Protein levels across three Akkermansia muciniphila isolates grown in mucin medium

Akkermansia muciniphila is a mucin-degrading gut bacterium whose outer membrane carries lipid A that can be decorated with phosphoethanolamine, a change linked to resistance to cationic antimicrobial peptides such as colistin. Whole-cell proteomes were compared for the type strain Muc(T) and isolate Akk0500a (both subsp. muciniphila), which raise their modified lipid A on entering stationary phase, and isolate Akk1813 (subsp. communis), which does not. Cells were grown in porcine gastric mucin medium and collected at early logarithmic and early stationary phase, with both phases combined here for each isolate.

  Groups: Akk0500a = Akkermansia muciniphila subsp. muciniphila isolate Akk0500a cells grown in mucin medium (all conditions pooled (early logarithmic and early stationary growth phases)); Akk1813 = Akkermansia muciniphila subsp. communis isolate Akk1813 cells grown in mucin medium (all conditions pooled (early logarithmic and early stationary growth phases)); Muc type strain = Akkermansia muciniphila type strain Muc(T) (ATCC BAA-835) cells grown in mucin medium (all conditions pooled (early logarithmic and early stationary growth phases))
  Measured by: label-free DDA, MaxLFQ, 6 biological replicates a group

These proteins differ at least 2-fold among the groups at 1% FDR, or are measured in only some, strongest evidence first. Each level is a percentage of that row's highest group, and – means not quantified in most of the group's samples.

Amuc_1072 (UDP-galactopyranose mutase): Akk0500a = 6, Akk1813 = 100, Muc type strain = 7; Amuc_1661 (Uncharacterized protein): Akk0500a = –, Akk1813 = 2, Muc type strain = 100; Amuc_0371 (Two component regulator propeller domain protein): Akk0500a = 100, Akk1813 = 7, Muc type strain = 71; Amuc_1401 (Hydrogenase expression/formation protein HypD): Akk0500a = 100, Akk1813 = –, Muc type strain = 3; Amuc_1520 (DUF4391 domain-containing protein): Akk0500a = –, Akk1813 = 100, Muc type strain = 7; Amuc_0909 (3'-phosphate/5'-hydroxy nucleic acid ligase): Akk0500a = 14, Akk1813 = 88, Muc type strain = 100; Amuc_1432 (Putative lipoprotein): Akk0500a = 63, Akk1813 = 100, Muc type strain = 12; Amuc_0186 (Glycoside hydrolase family 95): Akk0500a = 100, Akk1813 = 23, Muc type strain = 85; Amuc_1522 (Type III restriction protein res subunit): Akk0500a = 19, Akk1813 = –, Muc type strain = 100; Amuc_1175 (Band 7 protein): Akk0500a = 30, Akk1813 = 100, Muc type strain = 39; Amuc_1409 (Uncharacterized protein): Akk0500a = 100, Akk1813 = 19, Muc type strain = 82; proB (Glutamate 5-kinase): Akk0500a = 63, Akk1813 = 100, Muc type strain = 31; Amuc_0022 (Lipolytic protein G-D-S-L family): Akk0500a = 100, Akk1813 = 65, Muc type strain = 25; Amuc_1011 (DUF2589 domain-containing protein): Akk0500a = 20, Akk1813 = 50, Muc type strain = 100; Amuc_0889 (Efflux transporter, RND family, MFP subunit): Akk0500a = 25, Akk1813 = 100, Muc type strain = 25; Amuc_0370 (Uncharacterized protein): Akk0500a = 100, Akk1813 = 21, Muc type strain = 66; Amuc_1924 (beta-N-acetylhexosaminidase): Akk0500a = 23, Akk1813 = 32, Muc type strain = 100; Amuc_0964 (Uncharacterized protein): Akk0500a = 31, Akk1813 = 100, Muc type strain = 31; Amuc_1033 (Sulfatase): Akk0500a = 89, Akk1813 = 35, Muc type strain = 100; Amuc_0965 (Tetratricopeptide repeat protein): Akk0500a = 43, Akk1813 = 100, Muc type strain = 40; Amuc_0789 (PEP-CTERM protein-sorting domain-containing protein): Akk0500a = –, Akk1813 = 26, Muc type strain = 100.
Amuc_0746 (Protein-export membrane protein SecG): Akk0500a = 73, Akk1813 = 31, Muc type strain = 100; Amuc_1566 (Iron-containing alcohol dehydrogenase): Akk0500a = 39, Akk1813 = 100, Muc type strain = 36; Amuc_1850 (Alanine racemase): Akk0500a = 46, Akk1813 = 39, Muc type strain = 100; Amuc_2010 (HNH Cas9-type domain-containing protein): Akk0500a = 94, Akk1813 = 38, Muc type strain = 100; Amuc_1800 (2,5-didehydrogluconate reductase): Akk0500a = 38, Akk1813 = 100, Muc type strain = 39; Amuc_0225 (Sel1 domain protein repeat-containing protein): Akk0500a = 52, Akk1813 = 100, Muc type strain = 40; Amuc_1726 (UDP-glucuronate decarboxylase): Akk0500a = 100, Akk1813 = 46, Muc type strain = 63; Amuc_1074 (Sulfatase): Akk0500a = 100, Akk1813 = 47, Muc type strain = 66; Amuc_0356 (Lipoprotein): Akk0500a = 84, Akk1813 = 100, Muc type strain = 42; Amuc_2136 (Beta-hexosaminidase Amuc_2136): Akk0500a = 44, Akk1813 = 100, Muc type strain = 48; Amuc_2017 (Uncharacterized phage-associated protein-like protein): Akk0500a = 48, Akk1813 = 100, Muc type strain = 41; Amuc_0369 (beta-N-acetylhexosaminidase): Akk0500a = 93, Akk1813 = 40, Muc type strain = 100; Amuc_2116 (Alcohol dehydrogenase zinc-binding domain protein): Akk0500a = 100, Akk1813 = 83, Muc type strain = 41; Amuc_1220 (Alpha-N-acetylglucosaminidase): Akk0500a = 78, Akk1813 = 41, Muc type strain = 100; thiM (Hydroxyethylthiazole kinase): Akk0500a = 46, Akk1813 = 100, Muc type strain = 54; Amuc_0968 (Exopolysaccharide biosynthesis polyprenyl glycosylphosphotransferase): Akk0500a = 100, Akk1813 = 48, Muc type strain = 90.

Several of the most strain-variable proteins act on sugars. These include UDP-glucuronate decarboxylase and the sulfatase Amuc_1074, both highest in Akk0500a, and UDP-galactopyranose mutase, highest in Akk1813, alongside several mucin-degrading glycoside hydrolases and the sulfatase Amuc_1033. Proteins were identified against custom A. muciniphila sequence databases, so where an isolate's protein sequence differs from them, its protein may be under-measured or not detected even if the gene is present.